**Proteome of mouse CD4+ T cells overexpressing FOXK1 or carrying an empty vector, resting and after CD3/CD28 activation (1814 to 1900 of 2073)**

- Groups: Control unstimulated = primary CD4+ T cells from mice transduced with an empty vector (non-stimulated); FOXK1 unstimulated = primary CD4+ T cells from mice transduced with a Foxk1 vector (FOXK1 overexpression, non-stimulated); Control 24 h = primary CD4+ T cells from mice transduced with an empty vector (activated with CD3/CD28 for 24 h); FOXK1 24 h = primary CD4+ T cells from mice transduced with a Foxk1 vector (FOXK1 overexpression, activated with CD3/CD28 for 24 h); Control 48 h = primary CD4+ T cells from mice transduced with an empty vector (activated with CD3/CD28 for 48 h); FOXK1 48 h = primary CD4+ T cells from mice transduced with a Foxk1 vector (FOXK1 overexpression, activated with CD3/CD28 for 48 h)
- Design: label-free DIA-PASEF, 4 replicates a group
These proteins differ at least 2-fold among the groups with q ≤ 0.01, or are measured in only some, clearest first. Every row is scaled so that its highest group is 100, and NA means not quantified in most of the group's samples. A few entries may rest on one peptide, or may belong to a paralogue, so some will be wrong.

- Ras-related protein Rab-12 (Rab12) [Control unstimulated = NA, FOXK1 unstimulated = 41, Control 24 h = 73, FOXK1 24 h = 79, Control 48 h = 100, FOXK1 48 h = 98]
- GH3 domain-containing protein (Ghdc) [Control unstimulated = 38, FOXK1 unstimulated = 49, Control 24 h = 63, FOXK1 24 h = 70, Control 48 h = 80, FOXK1 48 h = 100]
- B-cell lymphoma/leukemia 10 (Bcl10) [Control unstimulated = 100, FOXK1 unstimulated = 88, Control 24 h = 66, FOXK1 24 h = 57, Control 48 h = 63, FOXK1 48 h = 47]
- B-cell CLL/lymphoma 9 protein (Bcl9) [Control unstimulated = 100, FOXK1 unstimulated = 90, Control 24 h = 49, FOXK1 24 h = 67, Control 48 h = 38, FOXK1 48 h = 46]
- Dolichyl-diphosphooligosaccharide--protein glycosyltransferase subunit TMEM258 (Tmem258) [Control unstimulated = 44, FOXK1 unstimulated = 58, Control 24 h = 91, FOXK1 24 h = 67, Control 48 h = 100, FOXK1 48 h = 41]
- DDHD domain containing 1 (Ddhd1) [Control unstimulated = 42, FOXK1 unstimulated = 48, Control 24 h = 63, FOXK1 24 h = 81, Control 48 h = 69, FOXK1 48 h = 100]
- Dr1-associated corepressor (Drap1) [Control unstimulated = 97, FOXK1 unstimulated = 100, Control 24 h = 70, FOXK1 24 h = 65, Control 48 h = 47, FOXK1 48 h = 41]
- Zinc finger protein 26 (Zfp26) [Control unstimulated = 80, FOXK1 unstimulated = 100, Control 24 h = 48, FOXK1 24 h = 52, Control 48 h = 48, FOXK1 48 h = 65]
- Lymphotoxin-beta (Ltb) [Control unstimulated = 98, FOXK1 unstimulated = 100, Control 24 h = 58, FOXK1 24 h = 88, Control 48 h = 45, FOXK1 48 h = 87]
- Tumor suppressor candidate gene 1 protein homolog (Tusc1) [Control unstimulated = 51, FOXK1 unstimulated = 53, Control 24 h = 50, FOXK1 24 h = 78, Control 48 h = 40, FOXK1 48 h = 100]
- DnaJ heat shock protein family (Hsp40) member B8 (Dnajb8) [Control unstimulated = 47, FOXK1 unstimulated = 55, Control 24 h = 64, FOXK1 24 h = 79, Control 48 h = 82, FOXK1 48 h = 100]
- Interferon-inducible double-stranded RNA-dependent protein kinase activator A (Prkra) [Control unstimulated = 57, FOXK1 unstimulated = 100, Control 24 h = 48, FOXK1 24 h = 56, Control 48 h = 58, FOXK1 48 h = 85]
- Mediator of RNA polymerase II transcription subunit 29 (Med29) [Control unstimulated = 47, FOXK1 unstimulated = 45, Control 24 h = 84, FOXK1 24 h = 84, Control 48 h = 100, FOXK1 48 h = 93]
- Leukocyte surface antigen CD47 (Cd47) [Control unstimulated = 100, FOXK1 unstimulated = 91, Control 24 h = 70, FOXK1 24 h = 60, Control 48 h = 57, FOXK1 48 h = 41]
- F-BAR and double SH3 domains protein 2 (Fchsd2) [Control unstimulated = 37, FOXK1 unstimulated = 39, Control 24 h = 38, FOXK1 24 h = 58, Control 48 h = 57, FOXK1 48 h = 100]
- UHRF1 (ICBP90) binding protein 1 (Uhrf1bp1) [Control unstimulated = 39, FOXK1 unstimulated = 61, Control 24 h = 54, FOXK1 24 h = 89, Control 48 h = 62, FOXK1 48 h = 100]
- ADP-ribosylation factor 5 (Arf5) [Control unstimulated = 100, FOXK1 unstimulated = 99, Control 24 h = 78, FOXK1 24 h = 71, Control 48 h = 55, FOXK1 48 h = 47]
- 4-hydroxybenzoate polyprenyltransferase, mitochondrial (Coq2) [Control unstimulated = 57, FOXK1 unstimulated = 37, Control 24 h = 76, FOXK1 24 h = 49, Control 48 h = 59, FOXK1 48 h = 100]
- LIM domain kinase 1 (Limk1) [Control unstimulated = 50, FOXK1 unstimulated = 37, Control 24 h = 55, FOXK1 24 h = 67, Control 48 h = 70, FOXK1 48 h = 100]
- Adenylosuccinate synthetase isozyme 1 (Adss1) [Control unstimulated = 42, FOXK1 unstimulated = 100, Control 24 h = NA, FOXK1 24 h = 48, Control 48 h = NA, FOXK1 48 h = 46]
- F-box only protein 7 (Fbxo7) [Control unstimulated = 79, FOXK1 unstimulated = 100, Control 24 h = 43, FOXK1 24 h = 55, Control 48 h = 51, FOXK1 48 h = 46]
- Protein mono-ADP-ribosyltransferase PARP16 (Parp16) [Control unstimulated = 58, FOXK1 unstimulated = 100, Control 24 h = 47, FOXK1 24 h = 45, Control 48 h = 41, FOXK1 48 h = 50]
- B-cell CLL/lymphoma 7 protein family member C (Bcl7c) [Control unstimulated = 100, FOXK1 unstimulated = 87, Control 24 h = 87, FOXK1 24 h = 79, Control 48 h = 61, FOXK1 48 h = 29]
- F-box only protein 9 (Fbxo9) [Control unstimulated = 50, FOXK1 unstimulated = 59, Control 24 h = 46, FOXK1 24 h = 75, Control 48 h = 85, FOXK1 48 h = 100]
- Small integral membrane protein 20 (Smim20) [Control unstimulated = 100, FOXK1 unstimulated = 100, Control 24 h = 78, FOXK1 24 h = 86, Control 48 h = 84, FOXK1 48 h = 41]
- Tyrosine-protein kinase (Abl2) [Control unstimulated = 47, FOXK1 unstimulated = 58, Control 24 h = 49, FOXK1 24 h = 81, Control 48 h = 72, FOXK1 48 h = 100]
- Putative GTP-binding protein 6 (Gtpbp6) [Control unstimulated = 49, FOXK1 unstimulated = 55, Control 24 h = 77, FOXK1 24 h = 72, Control 48 h = 82, FOXK1 48 h = 100]
- Leucine-rich repeat-containing protein 58 (Lrrc58) [Control unstimulated = NA, FOXK1 unstimulated = 47, Control 24 h = 67, FOXK1 24 h = 100, Control 48 h = 42, FOXK1 48 h = 81]
- T cell receptor alpha variable 9-1 (Trav9-1) [Control unstimulated = 33, FOXK1 unstimulated = 97, Control 24 h = 51, FOXK1 24 h = 100, Control 48 h = 75, FOXK1 48 h = 86]
- RIKEN cDNA 2700097O09 gene (2700097O09Rik) [Control unstimulated = 50, FOXK1 unstimulated = 65, Control 24 h = 50, FOXK1 24 h = 70, Control 48 h = 76, FOXK1 48 h = 100]
- Cartilage intermediate layer protein 1 (Cilp) [Control unstimulated = 100, FOXK1 unstimulated = 71, Control 24 h = 29, FOXK1 24 h = NA, Control 48 h = NA, FOXK1 48 h = 39]
- LysM and putative peptidoglycan-binding domain-containing protein 1 (Lysmd1) [Control unstimulated = 100, FOXK1 unstimulated = 95, Control 24 h = 74, FOXK1 24 h = 68, Control 48 h = 61, FOXK1 48 h = 45]
- Complement C1q tumor necrosis factor-related protein 3 (C1qtnf3) [Control unstimulated = 94, FOXK1 unstimulated = 100, Control 24 h = 55, FOXK1 24 h = 37, Control 48 h = 62, FOXK1 48 h = 39]
- Hydroxyacylglutathione hydrolase-like protein (Haghl) [Control unstimulated = 93, FOXK1 unstimulated = 100, Control 24 h = 44, FOXK1 24 h = 79, Control 48 h = NA, FOXK1 48 h = 64]
- Lysosomal-associated transmembrane protein 5 (Laptm5) [Control unstimulated = 60, FOXK1 unstimulated = 48, Control 24 h = 64, FOXK1 24 h = 55, Control 48 h = 100, FOXK1 48 h = 93]
- Guanine nucleotide-binding protein G(I)/G(S)/G(O) subunit gamma-5 (Gng5) [Control unstimulated = 95, FOXK1 unstimulated = 100, Control 24 h = 61, FOXK1 24 h = 71, Control 48 h = 40, FOXK1 48 h = 43]
- mRNA decay activator protein ZFP36 (Zfp36) [Control unstimulated = NA, FOXK1 unstimulated = 43, Control 24 h = 93, FOXK1 24 h = 100, Control 48 h = 78, FOXK1 48 h = 78]
- Ubiquitin-conjugating enzyme E2 Q2 (Ube2q2) [Control unstimulated = 49, FOXK1 unstimulated = 54, Control 24 h = 85, FOXK1 24 h = 85, Control 48 h = 98, FOXK1 48 h = 100]
- Histocompatibility 13 (H13) [Control unstimulated = 48, FOXK1 unstimulated = 49, Control 24 h = 69, FOXK1 24 h = 61, Control 48 h = 93, FOXK1 48 h = 100]
- Decapping nuclease (Dxo) [Control unstimulated = 100, FOXK1 unstimulated = 82, Control 24 h = 62, FOXK1 24 h = 60, Control 48 h = 42, FOXK1 48 h = 56]
- Tetratricopeptide repeat protein 33 (Ttc33) [Control unstimulated = 100, FOXK1 unstimulated = 71, Control 24 h = 65, FOXK1 24 h = 54, Control 48 h = 49, FOXK1 48 h = 44]
- CDK5 and ABL1 enzyme substrate 2 (Cables2) [Control unstimulated = 100, FOXK1 unstimulated = 93, Control 24 h = 40, FOXK1 24 h = 78, Control 48 h = 59, FOXK1 48 h = 40]
- Actin-related protein 2/3 complex subunit 4 (Arpc4) [Control unstimulated = 100, FOXK1 unstimulated = 99, Control 24 h = 80, FOXK1 24 h = 76, Control 48 h = 64, FOXK1 48 h = 39]
- N-acylethanolamine-hydrolyzing acid amidase (Naaa) [Control unstimulated = 100, FOXK1 unstimulated = 71, Control 24 h = 61, FOXK1 24 h = NA, Control 48 h = 40, FOXK1 48 h = 37]
- Anaphase-promoting complex subunit 11 (Anapc11) [Control unstimulated = 43, FOXK1 unstimulated = 53, Control 24 h = 70, FOXK1 24 h = 83, Control 48 h = 99, FOXK1 48 h = 100]
- Protein lifeguard 4 (Tmbim4) [Control unstimulated = NA, FOXK1 unstimulated = 75, Control 24 h = 29, FOXK1 24 h = 62, Control 48 h = 100, FOXK1 48 h = 88]
- Dehydrodolichyl diphosphate synthase complex subunit Nus1 (Nus1) [Control unstimulated = NA, FOXK1 unstimulated = NA, Control 24 h = 57, FOXK1 24 h = 43, Control 48 h = 68, FOXK1 48 h = 100]
- Seipin (Bscl2) [Control unstimulated = 47, FOXK1 unstimulated = 45, Control 24 h = 63, FOXK1 24 h = 51, Control 48 h = 100, FOXK1 48 h = 91]
- Laminin, gamma 1 (Lamc1) [Control unstimulated = 42, FOXK1 unstimulated = 49, Control 24 h = 63, FOXK1 24 h = 54, Control 48 h = 100, FOXK1 48 h = 74]
- Tetratricopeptide repeat protein 19, mitochondrial (Ttc19) [Control unstimulated = 41, FOXK1 unstimulated = 50, Control 24 h = 80, FOXK1 24 h = 100, Control 48 h = 89, FOXK1 48 h = 99]
- FAST kinase domain-containing protein 1, mitochondrial (Fastkd1) [Control unstimulated = 61, FOXK1 unstimulated = 30, Control 24 h = 57, FOXK1 24 h = 52, Control 48 h = 79, FOXK1 48 h = 100]
- Sprouty-related, EVH1 domain-containing protein 2 (Spred2) [Control unstimulated = 86, FOXK1 unstimulated = 100, Control 24 h = NA, FOXK1 24 h = NA, Control 48 h = NA, FOXK1 48 h = 38]
- Thiamine pyrophosphokinase 1 (Tpk1) [Control unstimulated = 100, FOXK1 unstimulated = 80, Control 24 h = 33, FOXK1 24 h = 40, Control 48 h = NA, FOXK1 48 h = 35]
- Dolichol kinase (Dolk) [Control unstimulated = NA, FOXK1 unstimulated = 39, Control 24 h = 50, FOXK1 24 h = 64, Control 48 h = 62, FOXK1 48 h = 100]
- N-glycosylase/DNA lyase (Ogg1) [Control unstimulated = 100, FOXK1 unstimulated = 94, Control 24 h = 74, FOXK1 24 h = 67, Control 48 h = 55, FOXK1 48 h = 50]
- Zinc finger MIZ domain-containing protein 2 (Zmiz2) [Control unstimulated = 44, FOXK1 unstimulated = 48, Control 24 h = 59, FOXK1 24 h = 70, Control 48 h = 67, FOXK1 48 h = 100]
- Cysteine and glycine-rich protein 2 (Csrp2) [Control unstimulated = 56, FOXK1 unstimulated = 73, Control 24 h = 52, FOXK1 24 h = 50, Control 48 h = 100, FOXK1 48 h = 84]
- INO80 complex subunit D (Ino80d) [Control unstimulated = 37, FOXK1 unstimulated = 41, Control 24 h = 65, FOXK1 24 h = 77, Control 48 h = 69, FOXK1 48 h = 100]
- Cytochrome c oxidase assembly protein COX11, mitochondrial (Cox11) [Control unstimulated = 53, FOXK1 unstimulated = 46, Control 24 h = 75, FOXK1 24 h = 75, Control 48 h = 91, FOXK1 48 h = 100]
- Poly(rC)-binding protein 3 (Pcbp3) [Control unstimulated = 100, FOXK1 unstimulated = 87, Control 24 h = 50, FOXK1 24 h = 47, Control 48 h = 38, FOXK1 48 h = 51]
- NEDD4-like E3 ubiquitin-protein ligase WWP1 (Wwp1) [Control unstimulated = NA, FOXK1 unstimulated = NA, Control 24 h = 39, FOXK1 24 h = 53, Control 48 h = 58, FOXK1 48 h = 100]
- Serum paraoxonase/lactonase 3 (Pon3) [Control unstimulated = NA, FOXK1 unstimulated = 34, Control 24 h = 48, FOXK1 24 h = 52, Control 48 h = 71, FOXK1 48 h = 100]
- Pre-mRNA 3'-end-processing factor FIP1 (Fip1l1) [Control unstimulated = 100, FOXK1 unstimulated = 80, Control 24 h = 92, FOXK1 24 h = 71, Control 48 h = 67, FOXK1 48 h = 46]
- Prolyl-tRNA synthetase associated domain-containing protein 1 (Prorsd1) [Control unstimulated = 82, FOXK1 unstimulated = 100, Control 24 h = 69, FOXK1 24 h = 73, Control 48 h = 71, FOXK1 48 h = 48]
- Ankyrin repeat domain-containing protein 40 (Ankrd40) [Control unstimulated = 45, FOXK1 unstimulated = 56, Control 24 h = 79, FOXK1 24 h = 100, Control 48 h = 84, FOXK1 48 h = 98]
- Patatin-like phospholipase domain-containing protein 7 (Pnpla7) [Control unstimulated = 49, FOXK1 unstimulated = 60, Control 24 h = 81, FOXK1 24 h = 80, Control 48 h = 100, FOXK1 48 h = 88]
- NEDD4 family-interacting protein 2 (Ndfip2) [Control unstimulated = NA, FOXK1 unstimulated = NA, Control 24 h = 32, FOXK1 24 h = 43, Control 48 h = 99, FOXK1 48 h = 100]
- Small nuclear ribonucleoprotein Sm D3 (Snrpd3) [Control unstimulated = 100, FOXK1 unstimulated = 94, Control 24 h = 94, FOXK1 24 h = 80, Control 48 h = 75, FOXK1 48 h = 46]
- Zinc transporter 7 (Slc30a7) [Control unstimulated = 100, FOXK1 unstimulated = 66, Control 24 h = 97, FOXK1 24 h = 60, Control 48 h = 63, FOXK1 48 h = 45]
- Mediator of RNA polymerase II transcription subunit 19 (Med19) [Control unstimulated = 48, FOXK1 unstimulated = 61, Control 24 h = 61, FOXK1 24 h = 74, Control 48 h = 64, FOXK1 48 h = 100]
- Protein GOLM2 (Golm2) [Control unstimulated = 47, FOXK1 unstimulated = 49, Control 24 h = 72, FOXK1 24 h = 70, Control 48 h = 100, FOXK1 48 h = 71]
- Cytochrome c oxidase subunit 7B, mitochondrial (Cox7b) [Control unstimulated = 89, FOXK1 unstimulated = 67, Control 24 h = 100, FOXK1 24 h = 50, Control 48 h = 79, FOXK1 48 h = 35]
- Eukaryotic translation initiation factor 1b (Eif1b) [Control unstimulated = 85, FOXK1 unstimulated = 100, Control 24 h = 57, FOXK1 24 h = 62, Control 48 h = 53, FOXK1 48 h = 41]
- FUN14 domain-containing protein 1 (Fundc1) [Control unstimulated = 70, FOXK1 unstimulated = 47, Control 24 h = 78, FOXK1 24 h = 80, Control 48 h = 100, FOXK1 48 h = 89]
- Glyceraldehyde-3-phosphate dehydrogenase, testis-specific (Gapdhs) [Control unstimulated = 100, FOXK1 unstimulated = 98, Control 24 h = 70, FOXK1 24 h = 62, Control 48 h = 62, FOXK1 48 h = 47]
- c-Myc-binding protein (Mycbp) [Control unstimulated = 100, FOXK1 unstimulated = 93, Control 24 h = 58, FOXK1 24 h = 62, Control 48 h = 59, FOXK1 48 h = 37]
- Guanine nucleotide exchange factor MSS4 (Rabif) [Control unstimulated = 74, FOXK1 unstimulated = 89, Control 24 h = 94, FOXK1 24 h = 100, Control 48 h = 86, FOXK1 48 h = 48]
- Torsin-4A (Tor4a) [Control unstimulated = 52, FOXK1 unstimulated = 37, Control 24 h = 58, FOXK1 24 h = 45, Control 48 h = 100, FOXK1 48 h = 81]
- U6 snRNA (guanine-N(2))-methyltransferase THUMPD2 (Thumpd2) [Control unstimulated = 100, FOXK1 unstimulated = 81, Control 24 h = 65, FOXK1 24 h = 53, Control 48 h = 64, FOXK1 48 h = 49]
- RAS guanyl-releasing protein 1 (Rasgrp1) [Control unstimulated = 90, FOXK1 unstimulated = 100, Control 24 h = 56, FOXK1 24 h = 69, Control 48 h = 47, FOXK1 48 h = 87]
- C-C chemokine receptor type 4 (Ccr4) [Control unstimulated = 68, FOXK1 unstimulated = 47, Control 24 h = 100, FOXK1 24 h = 80, Control 48 h = 97, FOXK1 48 h = 76]
- NADH dehydrogenase (ubiquinone) complex I, assembly factor 6 (Ndufaf6) [Control unstimulated = 48, FOXK1 unstimulated = 54, Control 24 h = 75, FOXK1 24 h = 62, Control 48 h = 100, FOXK1 48 h = 79]
- Serine/threonine-protein kinase 25 (Stk25) [Control unstimulated = 36, FOXK1 unstimulated = 45, Control 24 h = 46, FOXK1 24 h = 67, Control 48 h = 47, FOXK1 48 h = 100]
- Nuclear envelope integral membrane protein 1 (Nemp1) [Control unstimulated = 100, FOXK1 unstimulated = 75, Control 24 h = 99, FOXK1 24 h = 64, Control 48 h = 78, FOXK1 48 h = 49]
- Interleukin-17 receptor A (Il17ra) [Control unstimulated = 85, FOXK1 unstimulated = 100, Control 24 h = 50, FOXK1 24 h = 72, Control 48 h = 50, FOXK1 48 h = 62]
- Methyltransferase like 7A1 (Mettl7a1) [Control unstimulated = 61, FOXK1 unstimulated = 63, Control 24 h = 66, FOXK1 24 h = 49, Control 48 h = 100, FOXK1 48 h = 47]
- Alanine aminotransferase 2 (Gpt2) [Control unstimulated = 57, FOXK1 unstimulated = 54, Control 24 h = 60, FOXK1 24 h = 38, Control 48 h = 100, FOXK1 48 h = 57]